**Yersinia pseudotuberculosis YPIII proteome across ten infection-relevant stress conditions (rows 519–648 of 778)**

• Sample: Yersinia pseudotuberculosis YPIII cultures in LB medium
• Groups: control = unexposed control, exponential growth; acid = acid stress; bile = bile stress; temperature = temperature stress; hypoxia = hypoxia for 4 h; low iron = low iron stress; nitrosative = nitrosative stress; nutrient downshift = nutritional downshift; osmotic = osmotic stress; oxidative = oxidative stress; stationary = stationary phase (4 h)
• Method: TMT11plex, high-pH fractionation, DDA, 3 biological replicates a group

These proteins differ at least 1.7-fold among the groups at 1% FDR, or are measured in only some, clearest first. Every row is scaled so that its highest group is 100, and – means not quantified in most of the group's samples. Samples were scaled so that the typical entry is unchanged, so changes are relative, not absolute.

| Gene name | Protein name | control | acid | bile | temperature | hypoxia | low iron | nitrosative | nutrient downshift | osmotic | oxidative | stationary |
| --- | --- | --- | --- | --- | --- | --- | --- | --- | --- | --- | --- | --- |
| murQ | N-acetylmuramic acid 6-phosphate etherase | 51 | 56 | 64 | 58 | 100 | 58 | 55 | 61 | 54 | 56 | 73 |
| YPK_4233 | Phosphate transport system permease protein PstA | 99 | 84 | 100 | 83 | 65 | 90 | 82 | 70 | 93 | 82 | 57 |
| YPK_2140 | High-affinity zinc uptake system protein ZnuA | 94 | 87 | 67 | 100 | 95 | 94 | 86 | 91 | 46 | 88 | 68 |
| PIBX064 |  | 72 | 72 | 68 | 66 | 99 | 75 | 75 | 66 | 53 | 81 | 100 |
| YPK_0303 |  | 79 | 80 | 84 | 78 | 57 | 77 | 83 | 77 | 100 | 75 | 60 |
| YPK_2055 | Protein TonB | 97 | 86 | 90 | 82 | 63 | 100 | 86 | 88 | 96 | 90 | 46 |
| YPK_4035 | Thioredoxin | 83 | 71 | 52 | 88 | 85 | 83 | 79 | 82 | 77 | 81 | 100 |
| gmhA | Phosphoheptose isomerase | 73 | 70 | 55 | 75 | 77 | 73 | 71 | 70 | 67 | 67 | 100 |
| YPK_0838 |  | 68 | 66 | 57 | 73 | 75 | 68 | 66 | 63 | 65 | 65 | 100 |
| YPK_2308 | Uncharacterized protein | 72 | 68 | 64 | 71 | 100 | 70 | 70 | 66 | 47 | 69 | 86 |
| mgsA | Methylglyoxal synthase | 63 | 56 | 53 | 63 | 100 | 68 | 69 | 65 | 64 | 63 | 98 |
| YPK_0057 | D-xylose-binding periplasmic protein | 52 | 44 | 55 | 70 | 82 | 82 | 50 | 100 | 49 | 73 | 33 |
| YPK_4068 | Periplasmic binding protein/LacI transcriptional regulator | 90 | 95 | 72 | 100 | 97 | 90 | 93 | 98 | 48 | 89 | 63 |
| YPK_1326 | DUF1508 domain-containing protein | 88 | 100 | 54 | 67 | 72 | 83 | 82 | 70 | 83 | 81 | 59 |
| YPK_3921 |  | 87 | 100 | 69 | 84 | 57 | 83 | 96 | 83 | 98 | 88 | 77 |
| YPK_2508 | L-fuconate dehydratase | 88 | 100 | 79 | 92 | 72 | 87 | 92 | 90 | 95 | 90 | 50 |
| YPK_0249 | OsmC family protein | 85 | 62 | 56 | 69 | 90 | 78 | 62 | 75 | 61 | 84 | 100 |
| YPK_1896 | Phage shock protein C, PspC | 72 | 76 | 88 | 100 | 65 | 77 | 73 | 72 | 74 | 71 | 52 |
| YPK_1192 |  | 60 | 54 | 65 | 68 | 100 | 61 | 61 | 64 | 58 | 58 | 83 |
| rpsG | Small ribosomal subunit protein uS7 | 96 | 100 | 90 | 93 | 57 | 93 | 93 | 85 | 96 | 85 | 66 |
| YPK_1542 | NAD-dependent epimerase/dehydratase | 61 | 68 | 58 | 63 | 100 | 64 | 67 | 69 | 64 | 60 | 55 |
| gpmA | 2,3-bisphosphoglycerate-dependent phosphoglycerate mutase | 77 | 72 | 53 | 100 | 60 | 78 | 72 | 71 | 66 | 75 | 63 |
| YPK_0589 | Extracellular solute-binding protein family 1 | 70 | 72 | 55 | 100 | 86 | 63 | 61 | 72 | 45 | 63 | 100 |
| rpsS | Small ribosomal subunit protein uS19 | 100 | 89 | 89 | 84 | 52 | 84 | 81 | 75 | 87 | 80 | 66 |
| rpsU | Small ribosomal subunit protein bS21 | 98 | 100 | 74 | 91 | 57 | 94 | 93 | 85 | 76 | 90 | 65 |
| YPK_1001 | Carbonic anhydrase | 83 | 90 | 66 | 93 | 100 | 90 | 93 | 84 | 56 | 85 | 63 |
| atpE | ATP synthase subunit c | 42 | 53 | 65 | 63 | 58 | 69 | 74 | 71 | 93 | 68 | 100 |
| YPK_2826 | 3-oxo-tetronate kinase | 41 | 37 | 43 | 46 | 100 | 38 | 40 | 36 | 37 | 36 | 39 |
| PIBX076 |  | 86 | 100 | 78 | 75 | 53 | 84 | 84 | 92 | 82 | 83 | 52 |
| rpmG | Large ribosomal subunit protein bL33 | 100 | 92 | 93 | 94 | 57 | 93 | 97 | 90 | 76 | 84 | 53 |
| YPK_1803 | 2-dehydro-3-deoxy-D-gluconate 5-dehydrogenase | 54 | 70 | 54 | 59 | 100 | 56 | 59 | 53 | 57 | 53 | 84 |
| YPK_2035 | Protein yciN | 60 | 63 | 54 | 62 | 100 | 66 | 63 | 63 | 56 | 63 | 65 |
| YPK_0841 | Deoxyribonuclease I | 97 | 98 | 100 | 91 | 66 | 95 | 95 | 93 | 56 | 90 | 93 |
| YPK_1350 |  | 56 | 62 | 51 | 54 | 57 | 56 | 58 | 55 | 62 | 57 | 100 |
| YPK_1156 | histidine kinase | 52 | 45 | 60 | 51 | 100 | 56 | 58 | 60 | 58 | 49 | 50 |
| YPK_0737 | Diguanylate cyclase/phosphodiesterase with PAS/PAC sensor(S) | 82 | 99 | 54 | 89 | 100 | 87 | 86 | 85 | 49 | 81 | 58 |
| rpsQ | Small ribosomal subunit protein uS17 | 97 | 92 | 77 | 100 | 57 | 98 | 89 | 88 | 93 | 92 | 64 |
| YPK_0071 | Periplasmic binding protein | 88 | 78 | 96 | 79 | 57 | 100 | 79 | 82 | 90 | 94 | 48 |
| YPK_2132 | 2-dehydro-3-deoxy-phosphogluconate aldolase | 67 | 58 | 58 | 64 | 100 | 67 | 65 | 68 | 62 | 88 | 79 |
| dctA | C4-dicarboxylate transport protein | 39 | 62 | 35 | 78 | 32 | 31 | 34 | 51 | 34 | 26 | 100 |
| YPK_0497 | FG-GAP repeat protein | 88 | 83 | 70 | 82 | 100 | 91 | 95 | 97 | 53 | 89 | 100 |
| YPK_3343 | GCN5-related N-acetyltransferase | 54 | 58 | 66 | 54 | 100 | 55 | 62 | 58 | 66 | 62 | 66 |
| YPK_1264 |  | 57 | 56 | 56 | 56 | 46 | 60 | 100 | 63 | 52 | 56 | 59 |
| YPK_3341 | Thioredoxin | 49 | 48 | 44 | 48 | 42 | 50 | 50 | 48 | 49 | 100 | 40 |
| YPK_3713 | GCN5-related N-acetyltransferase | 80 | 74 | 56 | 73 | 95 | 74 | 70 | 73 | 72 | 70 | 100 |
| YPK_0999 | Oligogalacturonate-specific porin | 61 | 60 | 64 | 65 | 100 | 60 | 64 | 62 | 61 | 57 | 94 |
| YPK_2357 | DUF2594 family protein | 45 | 100 | 98 | 27 | 28 | 47 | 65 | 64 | 55 | 42 | 62 |
| YPK_2048 | Osmotically-inducible protein Y | 72 | 79 | 93 | 81 | 56 | 84 | 90 | 86 | 100 | 84 | 52 |
| PIBX077 |  | 54 | 100 | 82 | 54 | 61 | 52 | 43 | 48 | 30 | 57 | 34 |
| YPK_2591 | ImcF domain protein | 72 | 74 | 88 | 51 | 64 | 73 | 84 | 80 | 100 | 78 | 45 |
| YPK_3778 | Peptidyl-prolyl cis-trans isomerase | 72 | 69 | 56 | 67 | 69 | 69 | 70 | 69 | 69 | 67 | 100 |
| YPK_2979 | Cyclase/dehydrase | 97 | 69 | 77 | 50 | 88 | 100 | 86 | 83 | 85 | 88 | 99 |
| fdhE | Protein FdhE homolog | 63 | 62 | 53 | 65 | 83 | 66 | 66 | 63 | 67 | 66 | 100 |
| YPK_1576 | 5-keto-D-gluconate 5-reductase | 30 | 28 | 40 | 39 | 100 | 38 | 37 | 35 | 41 | 35 | 40 |
| menD | 2-succinyl-5-enolpyruvyl-6-hydroxy-3-cyclohexene-1-carboxylate synthase | 55 | 52 | 59 | 56 | 100 | 52 | 60 | 54 | 57 | 55 | 66 |
| YPK_2449 | Aminodeoxychorismate synthase component 1 | 28 | 45 | 26 | 27 | 25 | 29 | 36 | 29 | 100 | 31 | 25 |
| YPK_3568 | Dual-specificity RNA pseudouridine synthase RluA | 85 | 99 | 99 | 96 | 46 | 91 | 86 | 100 | 88 | 93 | 80 |
| YPK_0566 | PPM-type phosphatase domain-containing protein | 50 | 52 | 61 | 52 | 100 | 52 | 47 | 58 | 49 | 48 | 49 |
| astB | N-succinylarginine dihydrolase | 81 | 100 | 83 | 88 | 61 | 87 | 92 | 94 | 91 | 88 | 57 |
| YPK_2427 | Negative regulator of flagellin synthesis | 40 | 100 | 90 | 22 | 24 | 33 | 68 | 56 | 47 | 67 | 32 |
| YPK_0183 | Tail fiber repeat 2 protein | 56 | 58 | 70 | 100 | 62 | 56 | 49 | 47 | 48 | 56 | 54 |
| YPK_1762 | Uncharacterized protein | 77 | 81 | 94 | 78 | 61 | 84 | 87 | 87 | 100 | 90 | 51 |
| YPK_3685 | YhcH/YjgK/YiaL family protein | 69 | 60 | 46 | 82 | 100 | 77 | 70 | 72 | 71 | 74 | 86 |
| rpoB | DNA-directed RNA polymerase subunit beta | 77 | 80 | 81 | 72 | 59 | 73 | 92 | 75 | 100 | 79 | 58 |
| YPK_0754 | Thiazolinyl imide reductase | 100 | 72 | 94 | 87 | 60 | 85 | 68 | 68 | 67 | 90 | 55 |
| mtnD | Acireductone dioxygenase | 75 | 79 | 53 | 67 | 92 | 81 | 77 | 91 | 69 | 65 | 100 |
| argB | Acetylglutamate kinase | 60 | 62 | 60 | 57 | 87 | 63 | 68 | 92 | 70 | 64 | 100 |
| YPK_3612 |  | 69 | 88 | 100 | 64 | 49 | 83 | 76 | 93 | 60 | 64 | 41 |
| YPK_3808 |  | 79 | 76 | 53 | 82 | 94 | 79 | 76 | 77 | 79 | 74 | 100 |
| YPK_0696 | Pili assembly chaperone | 88 | 91 | 68 | 93 | 100 | 88 | 90 | 85 | 46 | 86 | 62 |
| YPK_1866 | Glutaredoxin | 75 | 94 | 78 | 48 | 48 | 83 | 100 | 98 | 92 | 100 | 66 |
| YPK_1772 | YebV family protein | 64 | 79 | 68 | 47 | 62 | 73 | 73 | 100 | 74 | 86 | 40 |
| YPK_2094 | Protein YeaC | 57 | 86 | 100 | 36 | 41 | 48 | 75 | 78 | 61 | 75 | 98 |
| hutI | Imidazolonepropionase | 93 | 92 | 68 | 93 | 70 | 93 | 95 | 100 | 91 | 92 | 54 |
| YPK_0967 | ABC transporter related | 57 | 54 | 53 | 55 | 81 | 46 | 51 | 61 | 54 | 53 | 100 |
| rpoC | DNA-directed RNA polymerase subunit beta' | 75 | 78 | 78 | 70 | 59 | 71 | 89 | 73 | 100 | 78 | 56 |
| YPK_1116 | Ribonucleoside-diphosphate reductase subunit beta | 75 | 72 | 75 | 85 | 58 | 78 | 82 | 81 | 71 | 100 | 49 |
| YPK_0081 | Transcriptional regulatory protein UhpA | 58 | 95 | 100 | 53 | 65 | 52 | 48 | 47 | 39 | 51 | 37 |
| YPK_0103 | Diguanylate phosphodiesterase | 88 | 66 | 100 | 61 | 41 | 78 | 51 | 49 | 46 | 86 | 45 |
| YPK_1492 | Alkylphosphonate utilization operon protein PhnA | 79 | 78 | 56 | 82 | 100 | 77 | 81 | 75 | 73 | 72 | 74 |
| YPK_1356 |  | 70 | 67 | 63 | 73 | 100 | 69 | 70 | 76 | 56 | 76 | 86 |
| YPK_2544 | IucA/IucC family protein | 85 | 84 | 92 | 78 | 61 | 94 | 86 | 100 | 74 | 100 | 48 |
| YPK_1377 | ABC transporter related | 81 | 89 | 87 | 85 | 55 | 81 | 88 | 83 | 100 | 82 | 80 |
| YPK_1886 |  | 83 | 80 | 100 | 78 | 76 | 85 | 92 | 89 | 86 | 80 | 48 |
| rpsH | Small ribosomal subunit protein uS8 | 90 | 80 | 83 | 89 | 54 | 86 | 87 | 80 | 100 | 85 | 71 |
| YPK_1096 | D-methionine ABC transporter, ATPase subunit | 81 | 91 | 93 | 94 | 56 | 86 | 91 | 87 | 100 | 88 | 59 |
| YPK_2166 | ROK family protein | 29 | 30 | 35 | 61 | 100 | 30 | 31 | 31 | 31 | 30 | 30 |
| maeA | NAD-dependent malic enzyme | 66 | 75 | 75 | 66 | 57 | 67 | 77 | 71 | 83 | 73 | 100 |
| acpP | Acyl carrier protein | 76 | 68 | 58 | 48 | 45 | 61 | 62 | 64 | 52 | 58 | 100 |
| YPK_3922 | Inner membrane protein involved in acetate transport | 67 | 75 | 94 | 76 | 53 | 83 | 85 | 81 | 100 | 84 | 67 |
| YPK_0069 | Transport system permease protein | 88 | 82 | 85 | 76 | 62 | 83 | 75 | 70 | 100 | 81 | 49 |
| YPK_3512 |  | 93 | 100 | 94 | 92 | 63 | 89 | 78 | 71 | 59 | 76 | 57 |
| PIBX063 |  | 80 | 80 | 100 | 78 | 80 | 88 | 70 | 60 | 49 | 92 | 68 |
| YPK_3012 | Glutamate/aspartate import permease protein GltK | 75 | 89 | 89 | 71 | 54 | 81 | 90 | 83 | 100 | 85 | 71 |
| YPK_3567 | DUF2285 domain-containing protein | 94 | 89 | 98 | 94 | 39 | 84 | 80 | 100 | 83 | 100 | 88 |
| YPK_2679 | Pyruvate formate-lyase-activating enzyme | 68 | 67 | 57 | 94 | 100 | 63 | 64 | 59 | 62 | 59 | 68 |
| YPK_3891 | Periplasmic binding protein | 92 | 84 | 73 | 75 | 72 | 91 | 87 | 100 | 55 | 88 | 70 |
| YPK_1271 | Periplasmic or exported protein | 86 | 92 | 62 | 100 | 78 | 89 | 84 | 85 | 41 | 85 | 83 |
| htpX | Protease HtpX | 57 | 50 | 56 | 100 | 46 | 53 | 52 | 46 | 51 | 54 | 41 |
| YPK_1216 | Uncharacterized protein | 67 | 38 | 83 | 67 | 60 | 57 | 65 | 59 | 65 | 72 | 100 |
| YPK_2025 | Arc-like DNA binding domain-containing protein | 71 | 66 | 56 | 58 | 100 | 69 | 68 | 74 | 59 | 70 | 66 |
| YPK_2030 | Aconitate hydratase | 89 | 100 | 74 | 89 | 75 | 84 | 99 | 86 | 98 | 93 | 57 |
| YPK_4063 | Macrodomain Ori protein | 91 | 86 | 53 | 100 | 79 | 85 | 80 | 86 | 75 | 79 | 89 |
| YPK_0824 | Protein YggN | 84 | 69 | 76 | 81 | 100 | 88 | 79 | 79 | 53 | 83 | 83 |
| YPK_2134 |  | 64 | 57 | 68 | 70 | 81 | 58 | 57 | 54 | 59 | 100 | 56 |
| YPK_1464 | Lytic murein transglycosylase B | 87 | 91 | 100 | 48 | 84 | 85 | 85 | 84 | 90 | 83 | 83 |
| YPK_1798 | Extracellular solute-binding protein family 1 | 52 | 58 | 50 | 61 | 100 | 53 | 61 | 55 | 49 | 56 | 64 |
| YPK_4162 | Integrase family protein | 100 | 73 | 95 | 76 | 58 | 83 | 65 | 57 | 58 | 79 | 58 |
| YPK_1997 | Monosaccharide-transporting ATPase | 54 | 47 | 52 | 67 | 100 | 49 | 46 | 59 | 58 | 49 | 68 |
| YPK_2087 | DUF1496 domain-containing protein | 61 | 81 | 71 | 40 | 54 | 59 | 72 | 77 | 38 | 100 | 46 |
| YPK_2410 | Putative sugar-binding periplasmic protein | 76 | 72 | 61 | 80 | 56 | 79 | 80 | 100 | 48 | 84 | 50 |
| YPK_0333 |  | 73 | 76 | 92 | 74 | 51 | 73 | 80 | 72 | 100 | 82 | 70 |
| YPK_3167 | Cys-tRNA(Pro)/Cys-tRNA(Cys) deacylase | 60 | 63 | 59 | 61 | 73 | 59 | 59 | 58 | 61 | 58 | 100 |
| slyX | Protein SlyX | 72 | 100 | 91 | 43 | 73 | 59 | 78 | 85 | 60 | 68 | 40 |
| PIBX049 |  | 95 | 93 | 100 | 95 | 48 | 96 | 91 | 78 | 88 | 97 | 62 |
| YPK_1829 |  | 65 | 64 | 57 | 73 | 100 | 69 | 69 | 67 | 69 | 68 | 95 |
| YPK_0739 | Efflux pump membrane transporter | 63 | 98 | 100 | 51 | 53 | 75 | 71 | 66 | 78 | 76 | 45 |
| pyrE | Orotate phosphoribosyltransferase | 59 | 59 | 49 | 61 | 55 | 64 | 60 | 57 | 62 | 59 | 100 |
| YPK_3269 | Glutathione hydrolase proenzyme | 52 | 52 | 51 | 56 | 100 | 52 | 50 | 53 | 48 | 51 | 63 |
| YPK_2830 | DinI family protein | 72 | 75 | 57 | 100 | 53 | 78 | 69 | 67 | 68 | 77 | 60 |
| uxuA | Mannonate dehydratase | 61 | 63 | 57 | 88 | 100 | 60 | 60 | 59 | 59 | 63 | 73 |
| YPK_2383 | Flagellar secretion chaperone FliS | 73 | 88 | 100 | 84 | 50 | 100 | 89 | 72 | 74 | 98 | 70 |
| YPK_3443 | 6-carboxy-5,6,7,8-tetrahydropterin synthase | 81 | 88 | 67 | 78 | 62 | 84 | 81 | 81 | 100 | 83 | 57 |
| YPK_3185 | O-antigen biosynthesis protein Wxy | 81 | 79 | 79 | 52 | 96 | 81 | 84 | 76 | 100 | 82 | 86 |
| YPK_2734 | Putative transport protein YPK_2734 | 74 | 71 | 87 | 84 | 69 | 90 | 72 | 99 | 100 | 91 | 53 |
| miaB | tRNA-2-methylthio-N(6)-dimethylallyladenosine synthase | 53 | 54 | 53 | 57 | 100 | 51 | 48 | 54 | 48 | 49 | 64 |
| YPK_4133 | histidine kinase | 60 | 59 | 66 | 61 | 100 | 56 | 55 | 56 | 62 | 56 | 55 |
| YPK_1291 | Type IV pilus biogenesis/stability protein PilW | 81 | 79 | 100 | 49 | 74 | 81 | 78 | 87 | 85 | 78 | 72 |
| deoC | Deoxyribose-phosphate aldolase | 71 | 63 | 48 | 86 | 100 | 66 | 64 | 76 | 67 | 79 | 99 |
| YPK_3247 | Nucleotide-binding protein YPK_3247 | 84 | 77 | 57 | 100 | 72 | 87 | 85 | 83 | 81 | 84 | 86 |